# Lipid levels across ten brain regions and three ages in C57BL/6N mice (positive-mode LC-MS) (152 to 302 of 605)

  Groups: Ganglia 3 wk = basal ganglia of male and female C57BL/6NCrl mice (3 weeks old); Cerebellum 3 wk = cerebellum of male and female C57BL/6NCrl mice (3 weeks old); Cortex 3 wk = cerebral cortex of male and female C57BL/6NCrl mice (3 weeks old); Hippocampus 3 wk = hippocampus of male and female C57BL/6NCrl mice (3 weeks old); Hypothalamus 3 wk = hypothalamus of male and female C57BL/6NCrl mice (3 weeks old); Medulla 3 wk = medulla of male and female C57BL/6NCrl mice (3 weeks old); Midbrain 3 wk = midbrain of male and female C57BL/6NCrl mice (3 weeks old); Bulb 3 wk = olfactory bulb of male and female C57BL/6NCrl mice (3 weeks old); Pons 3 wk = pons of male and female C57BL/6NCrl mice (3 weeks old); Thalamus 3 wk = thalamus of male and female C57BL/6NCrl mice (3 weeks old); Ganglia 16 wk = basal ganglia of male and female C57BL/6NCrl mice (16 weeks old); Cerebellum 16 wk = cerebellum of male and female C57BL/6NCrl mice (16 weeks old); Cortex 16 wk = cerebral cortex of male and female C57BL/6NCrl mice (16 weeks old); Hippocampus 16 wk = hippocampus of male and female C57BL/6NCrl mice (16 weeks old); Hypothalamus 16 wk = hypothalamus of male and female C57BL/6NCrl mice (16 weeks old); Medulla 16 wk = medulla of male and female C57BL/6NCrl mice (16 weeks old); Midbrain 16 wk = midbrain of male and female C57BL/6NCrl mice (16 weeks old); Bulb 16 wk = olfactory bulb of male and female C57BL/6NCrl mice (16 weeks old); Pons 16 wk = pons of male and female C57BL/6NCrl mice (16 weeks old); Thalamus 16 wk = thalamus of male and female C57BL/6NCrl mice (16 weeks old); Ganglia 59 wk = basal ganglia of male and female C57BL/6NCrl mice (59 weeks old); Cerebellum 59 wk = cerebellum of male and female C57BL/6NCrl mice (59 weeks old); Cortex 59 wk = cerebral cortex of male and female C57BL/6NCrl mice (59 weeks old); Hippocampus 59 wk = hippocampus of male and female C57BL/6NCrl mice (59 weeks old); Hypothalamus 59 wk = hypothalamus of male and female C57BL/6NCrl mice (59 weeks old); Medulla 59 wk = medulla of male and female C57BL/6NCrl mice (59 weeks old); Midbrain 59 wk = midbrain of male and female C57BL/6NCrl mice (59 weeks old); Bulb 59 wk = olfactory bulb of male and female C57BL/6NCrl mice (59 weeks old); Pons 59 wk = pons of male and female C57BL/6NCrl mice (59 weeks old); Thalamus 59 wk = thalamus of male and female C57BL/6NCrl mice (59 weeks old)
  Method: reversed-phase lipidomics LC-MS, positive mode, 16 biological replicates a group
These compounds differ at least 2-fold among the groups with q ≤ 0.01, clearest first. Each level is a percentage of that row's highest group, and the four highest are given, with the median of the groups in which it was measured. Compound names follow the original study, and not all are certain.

  PC 39:0 — Pons 16 wk (100), Medulla 59 wk (90), Medulla 16 wk (87), Pons 59 wk (84), median of 30 (13)
  LPE 22:3 — Pons 59 wk (100), Medulla 59 wk (97), Thalamus 59 wk (78), Hypothalamus 59 wk (57), median of 30 (9)
  HexCer 18:0;O2/22:1 — Pons 3 wk (100), Medulla 3 wk (93), Pons 16 wk (80), Medulla 16 wk (71), median of 30 (9)
  PC O-30:5 or PC P-30:4 — Thalamus 59 wk (100), Hypothalamus 59 wk (90), Ganglia 59 wk (66), Pons 59 wk (59), median of 30 (7)
  LPC 24:0 — Pons 3 wk (100), Medulla 59 wk (98), Pons 16 wk (97), Medulla 3 wk (78), median of 30 (19)
  HexCer 18:0;O2/24:0 — Medulla 59 wk (100), Pons 16 wk (99), Pons 59 wk (93), Pons 3 wk (91), median of 30 (25)
  HexCer 18:1;O2/24:1 — Pons 59 wk (100), Medulla 59 wk (96), Thalamus 59 wk (87), Pons 16 wk (85), median of 30 (22)
  PC 41:5 — Thalamus 59 wk (100), Hypothalamus 59 wk (90), Midbrain 59 wk (82), Ganglia 59 wk (78), median of 30 (38)
  PC 35:5 — Hypothalamus 59 wk (100), Ganglia 59 wk (56), Thalamus 59 wk (43), Ganglia 16 wk (20), median of 30 (7)
  DG 18:1_22:4 — Pons 3 wk (100), Medulla 59 wk (90), Medulla 3 wk (83), Pons 16 wk (73), median of 30 (22)
  HexCer 18:0;O2/24:1 — Pons 3 wk (100), Pons 16 wk (92), Medulla 3 wk (90), Medulla 16 wk (73), median of 30 (11)
  HexCer 18:0;O2/22:0 — Pons 3 wk (100), Medulla 3 wk (89), Pons 16 wk (80), Medulla 16 wk (66), median of 30 (11)
  HexCer d44:2 — Medulla 59 wk (100), Pons 16 wk (81), Medulla 16 wk (77), Pons 3 wk (73), median of 30 (16)
  TG 56:7 — Hypothalamus 59 wk (100), Bulb 59 wk (83), Ganglia 59 wk (57), Thalamus 59 wk (55), median of 30 (11)
  PC 44:0 — Medulla 59 wk (100), Medulla 16 wk (85), Pons 16 wk (81), Pons 59 wk (75), median of 30 (9)
  DG 20:1_20:4 — Medulla 59 wk (100), Pons 59 wk (82), Pons 16 wk (81), Pons 3 wk (78), median of 30 (15)
  PC O-32:6 or PC P-32:5 — Thalamus 59 wk (100), Hypothalamus 59 wk (87), Pons 59 wk (70), Ganglia 59 wk (63), median of 30 (10)
  PC O-36:9 or PC P-36:8 — Cortex 3 wk (100), Hippocampus 3 wk (55), Bulb 3 wk (52), Hypothalamus 59 wk (51), median of 30 (9)
  HexCer 18:1;O2/25:0 — Medulla 59 wk (100), Pons 59 wk (82), Medulla 16 wk (80), Pons 16 wk (76), median of 30 (14)
  TG O-18:0_20:0_20:1 — Medulla 59 wk (100), Pons 59 wk (73), Medulla 16 wk (65), Pons 3 wk (63), median of 30 (14)
  PE P-38:0 or PE O-38:1 — Pons 3 wk (100), Medulla 3 wk (76), Pons 16 wk (76), Medulla 59 wk (74), median of 30 (9)
  PC 37:1 — Medulla 59 wk (100), Pons 59 wk (87), Pons 16 wk (77), Thalamus 59 wk (71), median of 30 (25)
  PE 21:1 — Medulla 59 wk (100), Pons 59 wk (82), Thalamus 59 wk (52), Medulla 16 wk (46), median of 30 (14)
  PC 24:1_20:4 — Pons 3 wk (100), Medulla 3 wk (95), Pons 59 wk (77), Medulla 59 wk (77), median of 30 (18)
  SM 36:3;O2 — Cortex 59 wk (100), Cortex 16 wk (77), Cortex 3 wk (49), Hippocampus 3 wk (27), median of 30 (13)
  PC 43:1 — Medulla 59 wk (100), Medulla 16 wk (89), Pons 59 wk (79), Pons 16 wk (75), median of 30 (13)
  PC 22:0_18:1 — Pons 3 wk (100), Medulla 3 wk (89), Pons 16 wk (67), Thalamus 3 wk (64), median of 30 (17)
  PC 39:2 — Medulla 59 wk (100), Pons 59 wk (97), Pons 16 wk (94), Pons 3 wk (77), median of 30 (25)
  Cer 18:2;O2/24:0 — Medulla 3 wk (100), Pons 3 wk (96), Medulla 59 wk (77), Pons 59 wk (65), median of 30 (14)
  SHexCer 18:1;O2/24:0;O — Pons 59 wk (100), Medulla 59 wk (99), Pons 16 wk (83), Thalamus 59 wk (82), median of 30 (24)
  PC 40:5 — Cortex 3 wk (100), Ganglia 3 wk (93), Cerebellum 3 wk (90), Bulb 3 wk (87), median of 30 (31)
  PC 22:0_20:4 — Pons 3 wk (100), Medulla 3 wk (83), Thalamus 3 wk (59), Midbrain 3 wk (39), median of 30 (12)
  HexCer 18:1;O2/26:0 — Pons 3 wk (100), Medulla 3 wk (82), Pons 16 wk (77), Medulla 16 wk (60), median of 30 (14)
  PC O-36:3 or PC P-36:2 — Medulla 59 wk (100), Pons 59 wk (96), Thalamus 59 wk (79), Midbrain 59 wk (71), median of 30 (24)
  SM 40:2;O2 — Pons 16 wk (100), Medulla 16 wk (90), Medulla 59 wk (87), Pons 3 wk (81), median of 30 (22)
  PC 20:1_20:1 — Pons 3 wk (100), Medulla 3 wk (97), Pons 16 wk (95), Pons 59 wk (77), median of 30 (25)
  PC O-34:9 or PC P-34:8 — Thalamus 59 wk (100), Pons 59 wk (45), Ganglia 59 wk (45), Hypothalamus 59 wk (42), median of 30 (3)
  PE O-39:1 or PE P-39:0 — Pons 16 wk (100), Medulla 59 wk (97), Medulla 16 wk (82), Pons 3 wk (74), median of 30 (10)
  DG 20:0_20:4 — Medulla 59 wk (100), Pons 3 wk (94), Medulla 16 wk (87), Pons 59 wk (79), median of 30 (15)
  SHexCer 18:1;O2/22:0 — Pons 16 wk (100), Pons 3 wk (100), Medulla 59 wk (89), Medulla 3 wk (87), median of 30 (30)
  PE P-40:1 or PE O-40:2 — Pons 3 wk (100), Pons 16 wk (82), Medulla 3 wk (82), Medulla 16 wk (78), median of 30 (11)
  PE P-18:1_24:1 or PE O-18:2_24:1 — Medulla 59 wk (100), Pons 16 wk (91), Medulla 16 wk (83), Pons 3 wk (81), median of 30 (13)
  PC O-31:6 or PC P-31:5 — Hypothalamus 59 wk (100), Thalamus 59 wk (91), Ganglia 59 wk (61), Pons 59 wk (52), median of 30 (8)
  SHexCer 18:1;O2/24:0 — Pons 16 wk (100), Medulla 59 wk (98), Pons 59 wk (90), Medulla 16 wk (77), median of 30 (20)
  PC 32:3 — Bulb 3 wk (100), Bulb 16 wk (32), Cortex 3 wk (23), Cerebellum 3 wk (23), median of 30 (8)
  HexCer 18:1;O2/24:0 — Pons 16 wk (100), Medulla 59 wk (98), Pons 59 wk (86), Pons 3 wk (80), median of 30 (19)
  LPC 22:0 — Medulla 59 wk (100), Pons 3 wk (97), Pons 16 wk (93), Medulla 3 wk (77), median of 30 (18)
  SHexCer 18:1;O2/24:1 — Medulla 59 wk (100), Pons 59 wk (97), Pons 16 wk (84), Thalamus 59 wk (77), median of 30 (29)
  PC 37:3 — Pons 3 wk (100), Medulla 3 wk (83), Thalamus 3 wk (41), Pons 16 wk (37), median of 30 (20)
  HexCer 18:0;O2/23:0 — Pons 16 wk (100), Medulla 16 wk (91), Medulla 59 wk (89), Pons 3 wk (88), median of 30 (15)
  PC 46:12 — Cerebellum 16 wk (100), Cerebellum 59 wk (97), Cerebellum 3 wk (83), Medulla 3 wk (31), median of 30 (15)
  PI-Cer d35:0;O — Bulb 3 wk (100), Pons 3 wk (85), Medulla 3 wk (72), Pons 16 wk (45), median of 30 (12)
  TG 18:1_18:1_24:0 — Pons 3 wk (100), Medulla 3 wk (85), Thalamus 3 wk (56), Midbrain 3 wk (49), median of 30 (18)
  PC P-40:7 or PC O-40:8 — Bulb 16 wk (100), Bulb 59 wk (99), Ganglia 16 wk (85), Cerebellum 59 wk (80), median of 30 (22)
  HexCer 18:1;O2/22:1 — Medulla 59 wk (100), Pons 59 wk (98), Thalamus 59 wk (82), Pons 16 wk (70), median of 30 (27)
  PS 40:2 — Pons 3 wk (100), Pons 16 wk (98), Medulla 3 wk (93), Medulla 59 wk (85), median of 30 (33)
  SHexCer 18:1;O2/22:1 — Pons 16 wk (100), Medulla 59 wk (89), Pons 59 wk (80), Medulla 16 wk (79), median of 30 (26)
  PC O-29:6 or PC P-29:5 — Hypothalamus 59 wk (100), Thalamus 59 wk (76), Ganglia 59 wk (54), Medulla 59 wk (48), median of 30 (9)
  PC 22:0_20:3 — Pons 3 wk (100), Medulla 3 wk (71), Thalamus 3 wk (37), Pons 16 wk (27), median of 30 (9)
  PE P-36:2 or PE O-36:3 — Medulla 59 wk (100), Pons 59 wk (95), Pons 16 wk (81), Thalamus 59 wk (79), median of 30 (28)
  PC 14:0_14:0 — Pons 3 wk (100), Medulla 3 wk (72), Thalamus 3 wk (59), Cerebellum 3 wk (40), median of 30 (10)
  SM 39:1;O2 — Medulla 59 wk (100), Pons 59 wk (82), Medulla 16 wk (82), Pons 16 wk (77), median of 30 (20)
  Cer 18:2;O2/18:0 — Cortex 3 wk (100), Ganglia 3 wk (98), Hippocampus 3 wk (76), Cortex 16 wk (70), median of 30 (18)
  DG 18:1_20:1 — Pons 59 wk (100), Medulla 59 wk (99), Medulla 16 wk (94), Pons 16 wk (92), median of 30 (22)
  PS 42:2 — Medulla 3 wk (100), Pons 3 wk (94), Medulla 59 wk (93), Pons 16 wk (92), median of 30 (28)
  PC 38:2 — Pons 3 wk (100), Medulla 3 wk (74), Medulla 59 wk (68), Medulla 16 wk (62), median of 30 (13)
  HexCer 18:1;O2/18:0 — Pons 3 wk (100), Medulla 3 wk (83), Thalamus 3 wk (68), Midbrain 3 wk (50), median of 30 (13)
  DG 24:0_18:1 — Pons 3 wk (100), Medulla 3 wk (93), Medulla 16 wk (83), Medulla 59 wk (75), median of 30 (27)
  LPC 22:1 — Pons 16 wk (100), Medulla 59 wk (98), Pons 59 wk (88), Pons 3 wk (81), median of 30 (19)
  Cer 18:1;O2/26:0 — Pons 3 wk (100), Medulla 3 wk (83), Thalamus 3 wk (51), Midbrain 3 wk (42), median of 30 (15)
  SM 38:0;O2 — Pons 16 wk (100), Pons 3 wk (86), Medulla 3 wk (85), Medulla 59 wk (85), median of 30 (26)
  PS 42:1 — Medulla 59 wk (100), Pons 3 wk (99), Pons 16 wk (89), Medulla 3 wk (86), median of 30 (22)
  DG 17:0_18:1 — Medulla 59 wk (100), Pons 59 wk (93), Thalamus 59 wk (83), Pons 16 wk (81), median of 30 (30)
  PC 22:0_18:2 — Pons 3 wk (100), Medulla 3 wk (91), Thalamus 3 wk (62), Midbrain 3 wk (49), median of 30 (15)
  LPE 20:3 — Medulla 59 wk (100), Pons 59 wk (91), Thalamus 59 wk (76), Medulla 3 wk (42), median of 30 (16)
  PS 44:9 — Hypothalamus 3 wk (100), Hippocampus 3 wk (76), Cortex 3 wk (64), Bulb 3 wk (59), median of 30 (27)
  TG 18:2_20:4_20:5 — Cerebellum 16 wk (100), Bulb 16 wk (78), Bulb 3 wk (72), Bulb 59 wk (66), median of 30 (21)
  HexCer 18:1;O2/26:1 — Pons 3 wk (100), Pons 16 wk (95), Medulla 3 wk (86), Medulla 16 wk (84), median of 30 (14)
  PC 22:1_18:2 — Pons 3 wk (100), Medulla 3 wk (81), Thalamus 3 wk (46), Midbrain 3 wk (32), median of 30 (10)
  TG 54:4 — Hypothalamus 16 wk (100), Hypothalamus 59 wk (91), Cortex 16 wk (80), Hypothalamus 3 wk (72), median of 30 (36)
  Cer 18:1;O2/24:1 — Pons 3 wk (100), Medulla 3 wk (79), Pons 16 wk (50), Thalamus 3 wk (48), median of 30 (17)
  PI 40:6 — Bulb 16 wk (100), Bulb 59 wk (79), Bulb 3 wk (54), Medulla 3 wk (50), median of 30 (23)
  PC O-36:2 or PC P-36:1 — Pons 3 wk (100), Medulla 3 wk (71), Thalamus 3 wk (59), Pons 16 wk (49), median of 30 (17)
  PC O-44:5 or PC P-44:4 — Pons 3 wk (100), Thalamus 3 wk (92), Medulla 3 wk (70), Midbrain 3 wk (59), median of 30 (17)
  DG 18:1_24:1 — Medulla 59 wk (100), Pons 59 wk (94), Pons 16 wk (92), Medulla 16 wk (87), median of 30 (22)
  PE P-18:1_22:4 or PE O-18:2_22:4 — Medulla 59 wk (100), Pons 59 wk (94), Thalamus 59 wk (86), Pons 16 wk (84), median of 30 (34)
  DG 18:0_20:4 — Pons 3 wk (100), Medulla 59 wk (92), Pons 59 wk (75), Medulla 3 wk (68), median of 30 (16)
  PC 18:0_20:1 — Pons 16 wk (100), Pons 3 wk (98), Medulla 3 wk (93), Medulla 59 wk (80), median of 30 (36)
  PC O-42:4 or PC P-42:3 — Pons 16 wk (100), Pons 3 wk (93), Medulla 3 wk (81), Medulla 16 wk (77), median of 30 (19)
  Cer 42:1;O2 — Pons 3 wk (100), Medulla 3 wk (79), Thalamus 3 wk (23), Midbrain 3 wk (19), median of 30 (8)
  PS 38:3 — Pons 3 wk (100), Medulla 3 wk (82), Thalamus 3 wk (64), Pons 59 wk (53), median of 30 (21)
  HexCer 18:1;O2/20:0 — Medulla 59 wk (100), Pons 16 wk (98), Pons 59 wk (83), Pons 3 wk (75), median of 30 (32)
  PC O-30:6 or PC P-30:5 — Hypothalamus 59 wk (100), Thalamus 59 wk (78), Pons 59 wk (56), Ganglia 59 wk (49), median of 30 (10)
  LPE 18:2 — Thalamus 59 wk (100), Pons 59 wk (97), Medulla 59 wk (87), Cerebellum 3 wk (73), median of 30 (25)
  CE 20:4 — Bulb 16 wk (100), Bulb 3 wk (90), Bulb 59 wk (50), Cortex 16 wk (25), median of 30 (15)
  PS 40:1 — Pons 3 wk (100), Medulla 59 wk (84), Medulla 3 wk (82), Pons 16 wk (73), median of 30 (20)
  DG 18:1_22:1 — Pons 16 wk (100), Medulla 59 wk (99), Medulla 16 wk (97), Pons 59 wk (94), median of 30 (29)
  PE O-32:0 — Cortex 16 wk (100), Cortex 59 wk (100), Cortex 3 wk (92), Hippocampus 16 wk (78), median of 30 (48)
  LPE O-18:2 — Medulla 59 wk (100), Pons 59 wk (81), Pons 16 wk (77), Thalamus 59 wk (52), median of 30 (18)
  PS 38:2 — Medulla 3 wk (100), Pons 3 wk (92), Pons 16 wk (70), Medulla 59 wk (66), median of 30 (18)
  TG O-20:0_20:1_20:1 — Bulb 59 wk (100), Bulb 16 wk (50), Medulla 59 wk (36), Medulla 3 wk (25), median of 30 (6)
  PE O-41:7 or PE P-41:6 — Pons 3 wk (100), Medulla 3 wk (88), Medulla 16 wk (72), Thalamus 16 wk (62), median of 30 (23)
  PC 42:4 — Cortex 3 wk (100), Pons 3 wk (37), Hippocampus 3 wk (34), Medulla 3 wk (33), median of 30 (16)
  PC P-36:5 or PC O-36:6 — Bulb 3 wk (100), Bulb 16 wk (65), Ganglia 3 wk (61), Cortex 3 wk (57), median of 30 (18)
  TG 18:1_18:1_22:0 — Pons 3 wk (100), Medulla 3 wk (87), Medulla 59 wk (59), Pons 16 wk (55), median of 30 (22)
  DG 18:0_18:1 — Medulla 59 wk (100), Pons 59 wk (98), Thalamus 59 wk (94), Pons 16 wk (87), median of 30 (35)
  Cer 18:1;O2/21:0 — Thalamus 59 wk (100), Thalamus 16 wk (90), Pons 16 wk (81), Pons 3 wk (74), median of 30 (42)
  DG 16:0_18:2 — Pons 3 wk (100), Pons 59 wk (97), Medulla 59 wk (96), Pons 16 wk (87), median of 30 (35)
  DG 18:0_20:1 — Medulla 59 wk (100), Pons 16 wk (90), Pons 59 wk (86), Medulla 16 wk (80), median of 30 (33)
  HexCer 18:1;O2/16:0 — Pons 3 wk (100), Pons 16 wk (98), Medulla 59 wk (85), Medulla 3 wk (83), median of 30 (28)
  PC 58:11 — Ganglia 3 wk (100), Cortex 3 wk (93), Hippocampus 3 wk (84), Hypothalamus 3 wk (78), median of 30 (29)
  DG 16:0_20:3 — Pons 3 wk (100), Pons 16 wk (94), Medulla 59 wk (91), Medulla 16 wk (83), median of 30 (16)
  DG 18:1_18:1 — Pons 59 wk (100), Medulla 59 wk (99), Pons 16 wk (94), Thalamus 59 wk (85), median of 30 (38)
  PC O-40:11 or PC P-40:10 — Bulb 3 wk (100), Bulb 16 wk (76), Bulb 59 wk (45), Hippocampus 59 wk (19), median of 30 (12)
  Cholesterol — Pons 59 wk (100), Medulla 59 wk (90), Pons 16 wk (80), Thalamus 59 wk (66), median of 30 (21)
  TG 18:1_18:1_22:4 — Hypothalamus 59 wk (100), Hypothalamus 16 wk (73), Hippocampus 59 wk (33), Hypothalamus 3 wk (32), median of 30 (13)
  DG 16:0_18:1 — Pons 59 wk (100), Medulla 59 wk (87), Pons 16 wk (76), Thalamus 59 wk (74), median of 30 (25)
  TG 18:2_20:4_20:4 — Bulb 3 wk (100), Hypothalamus 59 wk (81), Cerebellum 3 wk (78), Cerebellum 16 wk (64), median of 30 (17)
  HexCer 18:2;O2/18:0 — Medulla 59 wk (100), Thalamus 59 wk (89), Pons 59 wk (89), Thalamus 3 wk (81), median of 30 (43)
  CL 34:1_36:2 — Medulla 59 wk (100), Pons 59 wk (70), Midbrain 16 wk (69), Midbrain 59 wk (62), median of 30 (28)
  LPC 24:5 — Ganglia 59 wk (100), Hypothalamus 59 wk (85), Bulb 59 wk (34), Thalamus 59 wk (33), median of 30 (8)
  PC 28:4_28:4 — Hippocampus 16 wk (100), Ganglia 16 wk (92), Hippocampus 59 wk (88), Cortex 16 wk (86), median of 30 (40)
  HexCer 18:0;O3/21:1;O — Pons 3 wk (100), Medulla 3 wk (94), Pons 16 wk (66), Thalamus 3 wk (62), median of 30 (25)
  SM 40:0;O3 — Medulla 59 wk (100), Pons 59 wk (100), Pons 16 wk (94), Thalamus 59 wk (82), median of 30 (28)
  PC 44:8 — Hippocampus 3 wk (100), Bulb 3 wk (87), Cortex 3 wk (87), Ganglia 3 wk (77), median of 30 (28)
  PE P-40:3 or PE O-40:4 — Pons 16 wk (100), Pons 3 wk (83), Medulla 59 wk (82), Medulla 16 wk (79), median of 30 (23)
  PE O-37:2 or PE P-37:1 — Medulla 59 wk (100), Pons 59 wk (90), Pons 16 wk (76), Medulla 16 wk (60), median of 30 (19)
  DG 18:0_22:4 — Medulla 59 wk (100), Pons 59 wk (89), Pons 16 wk (74), Medulla 16 wk (73), median of 30 (25)
  DG 18:0_20:3 — Pons 3 wk (100), Medulla 3 wk (72), Medulla 59 wk (70), Pons 16 wk (63), median of 30 (22)
  Cer 18:2;O2/24:1 — Pons 3 wk (100), Medulla 3 wk (72), Pons 16 wk (29), Thalamus 3 wk (24), median of 30 (14)
  PE 42:5 — Pons 3 wk (100), Medulla 3 wk (92), Pons 16 wk (85), Medulla 59 wk (74), median of 30 (27)
  DG 18:1_20:4 — Medulla 59 wk (100), Pons 3 wk (82), Medulla 16 wk (77), Pons 59 wk (71), median of 30 (16)
  TG 18:2_18:2_18:3 — Bulb 59 wk (100), Bulb 16 wk (33), Cerebellum 59 wk (20), Bulb 3 wk (16), median of 30 (4)
  Sphingosine 20:1 — Thalamus 3 wk (100), Midbrain 3 wk (99), Thalamus 59 wk (98), Thalamus 16 wk (87), median of 30 (43)
  LPC 17:1 — Medulla 59 wk (100), Pons 59 wk (92), Pons 16 wk (73), Thalamus 59 wk (70), median of 30 (22)
  PE 40:3 — Pons 3 wk (100), Thalamus 59 wk (99), Pons 59 wk (83), Medulla 3 wk (79), median of 30 (45)
  LPC 17:0 — Ganglia 59 wk (100), Hypothalamus 59 wk (99), Thalamus 59 wk (84), Medulla 59 wk (84), median of 30 (26)
  CAR 20:1 — Pons 16 wk (100), Medulla 59 wk (92), Pons 59 wk (85), Pons 3 wk (79), median of 30 (40)
  PC O-32:1 or PC P-32:0 — Pons 3 wk (100), Medulla 3 wk (77), Thalamus 3 wk (67), Ganglia 3 wk (46), median of 30 (18)
  TG 16:0_18:1_22:4 — Hypothalamus 59 wk (100), Hypothalamus 16 wk (41), Hypothalamus 3 wk (27), Hippocampus 59 wk (24), median of 30 (12)
  PE O-40:6 or PE O-40:7 — Midbrain 59 wk (100), Thalamus 59 wk (97), Pons 59 wk (91), Cerebellum 59 wk (76), median of 30 (48)
  PS 42:5 — Thalamus 3 wk (100), Hypothalamus 3 wk (99), Pons 3 wk (89), Midbrain 3 wk (85), median of 30 (32)
  SHexCer 18:1;O2/22:1;O — Bulb 3 wk (100), Cortex 3 wk (87), Hippocampus 3 wk (87), Cerebellum 16 wk (70), median of 30 (29)
  DG 22:0_18:1 — Pons 3 wk (100), Medulla 59 wk (96), Medulla 3 wk (95), Medulla 16 wk (91), median of 30 (35)
  PC 16:0_9:0;CHO — Hypothalamus 59 wk (100), Thalamus 59 wk (92), Medulla 59 wk (82), Pons 59 wk (76), median of 30 (15)
  PC O-34:2 or PC P-34:1 — Pons 3 wk (100), Medulla 3 wk (74), Thalamus 3 wk (61), Ganglia 3 wk (46), median of 30 (18)
  Sphinganine 20:0 — Thalamus 3 wk (100), Cerebellum 3 wk (92), Thalamus 16 wk (86), Thalamus 59 wk (85), median of 30 (39)
  PE O-18:1_22:4 or PE P-18:0_22:4 — Pons 16 wk (100), Hypothalamus 16 wk (80), Thalamus 16 wk (79), Medulla 16 wk (76), median of 30 (44)
  PE P-16:0_16:1 — Pons 3 wk (100), Medulla 3 wk (81), Thalamus 3 wk (60), Pons 16 wk (51), median of 30 (24)
  SM 41:2;O2 — Medulla 59 wk (100), Thalamus 59 wk (88), Pons 59 wk (87), Medulla 16 wk (80), median of 30 (42)
  SM 42:1;O3 — Medulla 59 wk (100), Pons 59 wk (93), Pons 16 wk (83), Thalamus 59 wk (73), median of 30 (28)